Human PaTu-8902 pancreatic cancer cells after 24 h of brequinar at two doses

PaTu-8902 is a human pancreatic ductal adenocarcinoma cell line. Its cells were treated for 24 hours with DMSO vehicle or with the DHODH inhibitor brequinar at 500 nM or 5 µM. DHODH is an enzyme of the inner mitochondrial membrane. It converts dihydroorotate to orotate, a step in de novo pyrimidine synthesis, so blocking it depletes the cell's uridine and cytidine nucleotides.

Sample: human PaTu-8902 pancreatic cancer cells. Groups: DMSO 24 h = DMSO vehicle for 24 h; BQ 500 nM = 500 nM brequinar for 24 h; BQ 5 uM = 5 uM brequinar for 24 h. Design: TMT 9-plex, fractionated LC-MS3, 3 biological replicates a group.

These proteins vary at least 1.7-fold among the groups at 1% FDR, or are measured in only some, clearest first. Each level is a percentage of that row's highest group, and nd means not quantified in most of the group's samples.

UTP14A (U3 small nucleolar RNA-associated protein 14 homolog A) [Q9BVJ6]: DMSO 24 h = 100, BQ 500 nM = 52, BQ 5 uM = 17; WDR46 (WD repeat-containing protein 46) [O15213]: DMSO 24 h = 100, BQ 500 nM = 57, BQ 5 uM = 18; SLX9 (Ribosome biogenesis protein SLX9 homolog) [Q9NSI2]: DMSO 24 h = 100, BQ 500 nM = 56, BQ 5 uM = 21; UTP11 (Probable U3 small nucleolar RNA-associated protein 11) [Q9Y3A2]: DMSO 24 h = 100, BQ 500 nM = 52, BQ 5 uM = 18; RPS19BP1 (Active regulator of SIRT1) [Q86WX3]: DMSO 24 h = 100, BQ 500 nM = 64, BQ 5 uM = 26; FCF1 (rRNA-processing protein FCF1 homolog) [Q9Y324]: DMSO 24 h = 100, BQ 500 nM = 61, BQ 5 uM = 18; RSL1D1 (Ribosomal L1 domain-containing protein 1) [O76021]: DMSO 24 h = 100, BQ 500 nM = 53, BQ 5 uM = 16; ZCCHC9 (Zinc finger CCHC domain-containing protein 9) [Q8N567]: DMSO 24 h = 100, BQ 500 nM = 71, BQ 5 uM = 27; UTP6 (U3 small nucleolar RNA-associated protein 6 homolog) [Q9NYH9]: DMSO 24 h = 100, BQ 500 nM = 64, BQ 5 uM = 28; NSA2 (Ribosome biogenesis protein NSA2 homolog) [O95478]: DMSO 24 h = 100, BQ 500 nM = 55, BQ 5 uM = 24; RRP36 (Ribosomal RNA processing protein 36 homolog) [Q96EU6]: DMSO 24 h = 100, BQ 500 nM = 70, BQ 5 uM = 29; SURF6 (Surfeit locus protein 6) [O75683]: DMSO 24 h = 100, BQ 500 nM = 64, BQ 5 uM = 26.
DCAF13 (DDB1- and CUL4-associated factor 13) [Q9NV06]: DMSO 24 h = 100, BQ 500 nM = 65, BQ 5 uM = 28; DDX56 (Probable ATP-dependent RNA helicase DDX56) [Q9NY93]: DMSO 24 h = 100, BQ 500 nM = 55, BQ 5 uM = 29; RPF1 (Ribosome production factor 1) [Q9H9Y2]: DMSO 24 h = 100, BQ 500 nM = 52, BQ 5 uM = 27; FSAF1 (40S small subunit processome assembly factor 1) [Q8NDD1]: DMSO 24 h = 100, BQ 500 nM = 60, BQ 5 uM = 32; RRP7A (Ribosomal RNA-processing protein 7 homolog A) [Q9Y3A4]: DMSO 24 h = 100, BQ 500 nM = 59, BQ 5 uM = 28; DDX52 (Probable ATP-dependent RNA helicase DDX52) [Q9Y2R4]: DMSO 24 h = 100, BQ 500 nM = 61, BQ 5 uM = 31; NOP53 (Ribosome biogenesis protein NOP53) [Q9NZM5]: DMSO 24 h = 100, BQ 500 nM = 64, BQ 5 uM = 32; PDCD11 (Protein RRP5 homolog) [Q14690]: DMSO 24 h = 100, BQ 500 nM = 72, BQ 5 uM = 33; DNTTIP2 (Deoxynucleotidyltransferase terminal-interacting protein 2) [Q5QJE6]: DMSO 24 h = 100, BQ 500 nM = 70, BQ 5 uM = 35; NOL6 (Nucleolar protein 6) [Q9H6R4]: DMSO 24 h = 100, BQ 500 nM = 71, BQ 5 uM = 35; MT1E (Metallothionein-1E) [P04732]: DMSO 24 h = 100, BQ 500 nM = 51, BQ 5 uM = 33; PNO1 (RNA-binding protein PNO1) [Q9NRX1]: DMSO 24 h = 100, BQ 500 nM = 67, BQ 5 uM = 37.
TNFRSF12A (Tumor necrosis factor receptor superfamily member 12A) [Q9NP84]: DMSO 24 h = 100, BQ 500 nM = 68, BQ 5 uM = 41; RPL7L1 (Ribosomal protein uL30-like) [Q6DKI1]: DMSO 24 h = 100, BQ 500 nM = 71, BQ 5 uM = 41; H1-2 (Histone H1.2) [P16403]: DMSO 24 h = 100, BQ 500 nM = 59, BQ 5 uM = 31; UTP18 (U3 small nucleolar RNA-associated protein 18 homolog) [Q9Y5J1]: DMSO 24 h = 100, BQ 500 nM = 73, BQ 5 uM = 41; ETS1 (Protein C-ets-1) [P14921]: DMSO 24 h = 100, BQ 500 nM = 44, BQ 5 uM = 25; NOL7 (U3 small nucleolar RNA-associated protein NOL7) [Q9UMY1]: DMSO 24 h = 100, BQ 500 nM = 65, BQ 5 uM = 42; CDCA7 (Cell division cycle-associated protein 7) [Q9BWT1]: DMSO 24 h = 100, BQ 500 nM = 76, BQ 5 uM = 40; NIFK (MKI67 FHA domain-interacting nucleolar phosphoprotein) [Q9BYG3]: DMSO 24 h = 100, BQ 500 nM = 75, BQ 5 uM = 44; UTP20 (Small subunit processome component 20 homolog) [O75691]: DMSO 24 h = 100, BQ 500 nM = 75, BQ 5 uM = 41; CCNE1 (G1/S-specific cyclin-E1) [P24864]: DMSO 24 h = 44, BQ 500 nM = 61, BQ 5 uM = 100; GTPBP4 (GTP-binding protein 4) [Q9BZE4]: DMSO 24 h = 100, BQ 500 nM = 37, BQ 5 uM = 24; SLC5A3 (Sodium/myo-inositol cotransporter) [P53794]: DMSO 24 h = 42, BQ 500 nM = 77, BQ 5 uM = 100.
CCND1 (G1/S-specific cyclin-D1) [P24385]: DMSO 24 h = 100, BQ 500 nM = 75, BQ 5 uM = 39; IL1A (Interleukin-1 alpha) [P01583]: DMSO 24 h = 100, BQ 500 nM = 70, BQ 5 uM = 40; CCDC137 (Coiled-coil domain-containing protein 137) [Q6PK04]: DMSO 24 h = 100, BQ 500 nM = 73, BQ 5 uM = 42; PUM3 (Pumilio homolog 3) [Q15397]: DMSO 24 h = 100, BQ 500 nM = 74, BQ 5 uM = 45; CCDC59 (Thyroid transcription factor 1-associated protein 26) [Q9P031]: DMSO 24 h = 100, BQ 500 nM = 48, BQ 5 uM = 34; E2F7 (Transcription factor E2F7) [Q96AV8]: DMSO 24 h = 47, BQ 500 nM = 69, BQ 5 uM = 100; CKAP2L (Cytoskeleton-associated protein 2-like) [Q8IYA6]: DMSO 24 h = 49, BQ 500 nM = 86, BQ 5 uM = 100; RBM28 (RNA-binding protein 28) [Q9NW13]: DMSO 24 h = 100, BQ 500 nM = 83, BQ 5 uM = 46; BYSL (Bystin) [Q13895]: DMSO 24 h = 100, BQ 500 nM = 82, BQ 5 uM = 51; UPK2 (Uroplakin-2) [O00526]: DMSO 24 h = 45, BQ 500 nM = 58, BQ 5 uM = 100; RCL1 (RNA 3'-terminal phosphate cyclase-like protein) [Q9Y2P8]: DMSO 24 h = 100, BQ 500 nM = 76, BQ 5 uM = 47; GPRIN1 (G protein-regulated inducer of neurite outgrowth 1) [Q7Z2K8]: DMSO 24 h = 47, BQ 500 nM = 64, BQ 5 uM = 100.
DDX24 (ATP-dependent RNA helicase DDX24) [Q9GZR7]: DMSO 24 h = 100, BQ 500 nM = 74, BQ 5 uM = 46; RPL22L1 (Ribosomal protein eL22-like) [Q6P5R6]: DMSO 24 h = 100, BQ 500 nM = 60, BQ 5 uM = 46; PRELID3B (PRELI domain containing protein 3B) [Q9Y3B1]: DMSO 24 h = 100, BQ 500 nM = 73, BQ 5 uM = 49; PIMREG (Protein PIMREG) [Q9BSJ6]: DMSO 24 h = 50, BQ 500 nM = 73, BQ 5 uM = 100; CMIP (C-Maf-inducing protein) [Q8IY22]: DMSO 24 h = 100, BQ 500 nM = 76, BQ 5 uM = 51; DUSP4 (Dual specificity protein phosphatase 4) [Q13115]: DMSO 24 h = 100, BQ 500 nM = 82, BQ 5 uM = 36; RRP12 (RRP12-like protein) [Q5JTH9]: DMSO 24 h = 100, BQ 500 nM = 75, BQ 5 uM = 48; CLSPN (Claspin) [Q9HAW4]: DMSO 24 h = 51, BQ 500 nM = 74, BQ 5 uM = 100; DDX27 (Probable ATP-dependent RNA helicase DDX27) [Q96GQ7]: DMSO 24 h = 100, BQ 500 nM = 71, BQ 5 uM = 50; MID1IP1 (Mid1-interacting protein 1) [Q9NPA3]: DMSO 24 h = 100, BQ 500 nM = 45, BQ 5 uM = 41; RRN3 (RNA polymerase I-specific transcription initiation factor RRN3) [Q9NYV6]: DMSO 24 h = 53, BQ 500 nM = 90, BQ 5 uM = 100; NEO1 (Neogenin) [Q92859]: DMSO 24 h = 51, BQ 500 nM = 64, BQ 5 uM = 100.
FOXM1 (Forkhead box protein M1) [Q08050]: DMSO 24 h = 54, BQ 500 nM = 83, BQ 5 uM = 100; FABP5 (Fatty acid-binding protein 5) [Q01469]: DMSO 24 h = 100, BQ 500 nM = 39, BQ 5 uM = 48; ESCO2 (N-acetyltransferase ESCO2) [Q56NI9]: DMSO 24 h = 50, BQ 500 nM = 79, BQ 5 uM = 100; ISG20L2 (Interferon-stimulated 20 kDa exonuclease-like 2) [Q9H9L3]: DMSO 24 h = 100, BQ 500 nM = 82, BQ 5 uM = 49; GNL3 (Guanine nucleotide-binding protein-like 3) [Q9BVP2]: DMSO 24 h = 100, BQ 500 nM = 80, BQ 5 uM = 51; CTSV (Cathepsin L2) [O60911]: DMSO 24 h = 52, BQ 500 nM = 75, BQ 5 uM = 100; CDKN3 (Cyclin-dependent kinase inhibitor 3) [Q16667]: DMSO 24 h = 100, BQ 500 nM = 60, BQ 5 uM = 46; RAP1B (Ras-related protein Rap-1b) [P61224]: DMSO 24 h = 100, BQ 500 nM = 42, BQ 5 uM = 33; ETNK1 (Ethanolamine kinase 1) [Q9HBU6]: DMSO 24 h = 100, BQ 500 nM = 56, BQ 5 uM = 48; RIOK2 (Serine/threonine-protein kinase RIO2) [Q9BVS4]: DMSO 24 h = 100, BQ 500 nM = 65, BQ 5 uM = 45; DDX49 (Probable ATP-dependent RNA helicase DDX49) [Q9Y6V7]: DMSO 24 h = 100, BQ 500 nM = 70, BQ 5 uM = 51; TREX1 (Three-prime repair exonuclease 1) [Q9NSU2]: DMSO 24 h = 51, BQ 500 nM = 71, BQ 5 uM = 100.
THBS1 (Thrombospondin-1) [P07996]: DMSO 24 h = 100, BQ 500 nM = 69, BQ 5 uM = 51; SDC4 (Syndecan-4) [P31431]: DMSO 24 h = 55, BQ 500 nM = 64, BQ 5 uM = 100; LTV1 (Protein LTV1 homolog) [Q96GA3]: DMSO 24 h = 100, BQ 500 nM = 74, BQ 5 uM = 50; GNL2 (Nucleolar GTP-binding protein 2) [Q13823]: DMSO 24 h = 100, BQ 500 nM = 79, BQ 5 uM = 52; PCDH9 (Protocadherin-9) [Q9HC56]: DMSO 24 h = 52, BQ 500 nM = 67, BQ 5 uM = 100; PWP1 (Periodic tryptophan protein 1 homolog) [Q13610]: DMSO 24 h = 100, BQ 500 nM = 77, BQ 5 uM = 52; CMSS1 (Protein CMSS1) [Q9BQ75]: DMSO 24 h = 100, BQ 500 nM = 68, BQ 5 uM = 47; ZNF503 (Zinc finger protein 503) [Q96F45]: DMSO 24 h = 52, BQ 500 nM = 68, BQ 5 uM = 100; SKP2 (S-phase kinase-associated protein 2) [Q13309]: DMSO 24 h = 54, BQ 500 nM = 77, BQ 5 uM = 100; AKAP5 (A-kinase anchor protein 5) [P24588]: DMSO 24 h = 53, BQ 500 nM = 67, BQ 5 uM = 100; MT1X (Metallothionein-1X) [P80297]: DMSO 24 h = 100, BQ 500 nM = 63, BQ 5 uM = 45; MALT1 (Mucosa-associated lymphoid tissue lymphoma translocation protein 1) [Q9UDY8]: DMSO 24 h = 100, BQ 500 nM = 54, BQ 5 uM = 40.
LIAS (Lipoyl synthase, mitochondrial) [O43766]: DMSO 24 h = 100, BQ 500 nM = 76, BQ 5 uM = 53; SIPA1 (Signal-induced proliferation-associated protein 1) [Q96FS4]: DMSO 24 h = 55, BQ 500 nM = 72, BQ 5 uM = 100; ABCB6 (ATP-binding cassette sub-family B member 6) [Q9NP58]: DMSO 24 h = 55, BQ 500 nM = 78, BQ 5 uM = 100; NOP14 (Nucleolar protein 14) [P78316]: DMSO 24 h = 100, BQ 500 nM = 87, BQ 5 uM = 57; RBM34 (RNA-binding protein 34) [P42696]: DMSO 24 h = 100, BQ 500 nM = 85, BQ 5 uM = 52; NOP16 (Nucleolar protein 16) [Q9Y3C1]: DMSO 24 h = 100, BQ 500 nM = 86, BQ 5 uM = 55; IRF9 (Interferon regulatory factor 9) [Q00978]: DMSO 24 h = 53, BQ 500 nM = 75, BQ 5 uM = 100; UTP23 (rRNA-processing protein UTP23 homolog) [Q9BRU9]: DMSO 24 h = 100, BQ 500 nM = 77, BQ 5 uM = 52; PABPC1 (Polyadenylate-binding protein 1) [P11940]: DMSO 24 h = 100, BQ 500 nM = 50, BQ 5 uM = 43; ZBED1 (E3 SUMO-protein ligase ZBED1) [O96006]: DMSO 24 h = 52, BQ 500 nM = 72, BQ 5 uM = 100; REPIN1 (DNA-binding protein REPIN1) [Q9BWE0]: DMSO 24 h = 51, BQ 500 nM = 88, BQ 5 uM = 100; LCMT2 (tRNA wybutosine-synthesizing protein 4) [O60294]: DMSO 24 h = 100, BQ 500 nM = 59, BQ 5 uM = 49.
BMS1 (Ribosome biogenesis protein BMS1 homolog) [Q14692]: DMSO 24 h = 100, BQ 500 nM = 78, BQ 5 uM = 56; PPP1R10 (Serine/threonine-protein phosphatase 1 regulatory subunit 10) [Q96QC0]: DMSO 24 h = 100, BQ 500 nM = 80, BQ 5 uM = 57; PDLIM2 (PDZ and LIM domain protein 2) [Q96JY6]: DMSO 24 h = 55, BQ 500 nM = 63, BQ 5 uM = 100; ABT1 (Activator of basal transcription 1) [Q9ULW3]: DMSO 24 h = 100, BQ 500 nM = 78, BQ 5 uM = 56; LRP6 (Low-density lipoprotein receptor-related protein 6) [O75581]: DMSO 24 h = 100, BQ 500 nM = 99, BQ 5 uM = 53; GLUL (Glutamine synthetase) [P15104]: DMSO 24 h = 54, BQ 500 nM = 66, BQ 5 uM = 100; NECTIN1 (Nectin-1) [Q15223]: DMSO 24 h = 55, BQ 500 nM = 69, BQ 5 uM = 100; RPS15A (Small ribosomal subunit protein uS8) [P62244]: DMSO 24 h = 100, BQ 500 nM = 60, BQ 5 uM = 46; MILR1 (Allergin-1) [Q7Z6M3]: DMSO 24 h = 52, BQ 500 nM = 63, BQ 5 uM = 100; CCND3 (G1/S-specific cyclin-D3) [P30281]: DMSO 24 h = 56, BQ 500 nM = 75, BQ 5 uM = 100; RNF8 (E3 ubiquitin-protein ligase RNF8) [O76064]: DMSO 24 h = 57, BQ 500 nM = 87, BQ 5 uM = 100; SLPI (Antileukoproteinase) [P03973]: DMSO 24 h = 54, BQ 500 nM = 74, BQ 5 uM = 100.
SPIN2B (Spindlin-2B) [Q9BPZ2]: DMSO 24 h = 57, BQ 500 nM = 72, BQ 5 uM = 100; UBE2L3 (Ubiquitin-conjugating enzyme E2 L3) [P68036]: DMSO 24 h = 100, BQ 500 nM = 47, BQ 5 uM = 46; ID1 (DNA-binding protein inhibitor ID-1) [P41134]: DMSO 24 h = 100, BQ 500 nM = 83, BQ 5 uM = 51; KCTD5 (BTB/POZ domain-containing protein KCTD5) [Q9NXV2]: DMSO 24 h = 100, BQ 500 nM = 89, BQ 5 uM = 52; LGALS3 (Galectin-3) [P17931]: DMSO 24 h = 100, BQ 500 nM = 47, BQ 5 uM = 54; CHKA (Choline kinase alpha) [P35790]: DMSO 24 h = 100, BQ 500 nM = 57, BQ 5 uM = 55; SKAP2 (Src kinase-associated phosphoprotein 2) [O75563]: DMSO 24 h = 100, BQ 500 nM = 74, BQ 5 uM = 55; TTC12 (Tetratricopeptide repeat protein 12) [Q9H892]: DMSO 24 h = 100, BQ 500 nM = 63, BQ 5 uM = 51; H1-4 (Histone H1.4) [P10412]: DMSO 24 h = 100, BQ 500 nM = 74, BQ 5 uM = 51; TUBA1C (Tubulin alpha-1C chain) [Q9BQE3]: DMSO 24 h = 100, BQ 500 nM = 51, BQ 5 uM = 49; TYMS (Thymidylate synthase) [P04818]: DMSO 24 h = 100, BQ 500 nM = 72, BQ 5 uM = 52; CHORDC1 (Cysteine and histidine-rich domain-containing protein 1) [Q9UHD1]: DMSO 24 h = 100, BQ 500 nM = 52, BQ 5 uM = 53.
NTSR1 (Neurotensin receptor type 1) [P30989]: DMSO 24 h = 100, BQ 500 nM = 71, BQ 5 uM = 52; STK17A (Serine/threonine-protein kinase 17A) [Q9UEE5]: DMSO 24 h = 100, BQ 500 nM = 79, BQ 5 uM = 53; RPL35A (Large ribosomal subunit protein eL33) [P18077]: DMSO 24 h = 100, BQ 500 nM = 69, BQ 5 uM = 55; RABGGTB (Geranylgeranyl transferase type-2 subunit beta) [P53611]: DMSO 24 h = 100, BQ 500 nM = 60, BQ 5 uM = 51; GDI1 (Rab GDP dissociation inhibitor alpha) [P31150]: DMSO 24 h = 100, BQ 500 nM = 55, BQ 5 uM = 64; TPT1 (Translationally-controlled tumor protein) [P13693]: DMSO 24 h = 100, BQ 500 nM = 53, BQ 5 uM = 54; SNUPN (Snurportin-1) [O95149]: DMSO 24 h = 100, BQ 500 nM = 63, BQ 5 uM = 53; WARS1 (Tryptophan--tRNA ligase, cytoplasmic) [P23381]: DMSO 24 h = 100, BQ 500 nM = 53, BQ 5 uM = 58; PPP1R3F (Protein phosphatase 1 regulatory subunit 3F) [Q6ZSY5]: DMSO 24 h = 56, BQ 500 nM = 77, BQ 5 uM = 100; NCAPD2 (Condensin complex subunit 1) [Q15021]: DMSO 24 h = 100, BQ 500 nM = 66, BQ 5 uM = 57; KIF15 (Kinesin-like protein KIF15) [Q9NS87]: DMSO 24 h = 100, BQ 500 nM = 60, BQ 5 uM = 54; DPYD (Dihydropyrimidine dehydrogenase [NADP(+)]) [Q12882]: DMSO 24 h = 100, BQ 500 nM = 77, BQ 5 uM = 58.
UBE2C (Ubiquitin-conjugating enzyme E2 C) [O00762]: DMSO 24 h = 100, BQ 500 nM = 71, BQ 5 uM = 57; RANBP1 (Ran-specific GTPase-activating protein) [P43487]: DMSO 24 h = 100, BQ 500 nM = 63, BQ 5 uM = 56; BCL10 (B-cell lymphoma/leukemia 10) [O95999]: DMSO 24 h = 100, BQ 500 nM = 64, BQ 5 uM = 57; MAP2K1 (Dual specificity mitogen-activated protein kinase kinase 1) [Q02750]: DMSO 24 h = 100, BQ 500 nM = 57, BQ 5 uM = 60.

Many nucleolar factors of small-subunit processome and rRNA processing fall step by step with dose, including UTP14A, UTP11, UTP6, WDR46, NOL6 and PDCD11. This fits impaired ribosome biogenesis when pyrimidines are scarce. The RNA polymerase I initiation factor RRN3 and the transporter ABCB6 move the other way and rise with dose.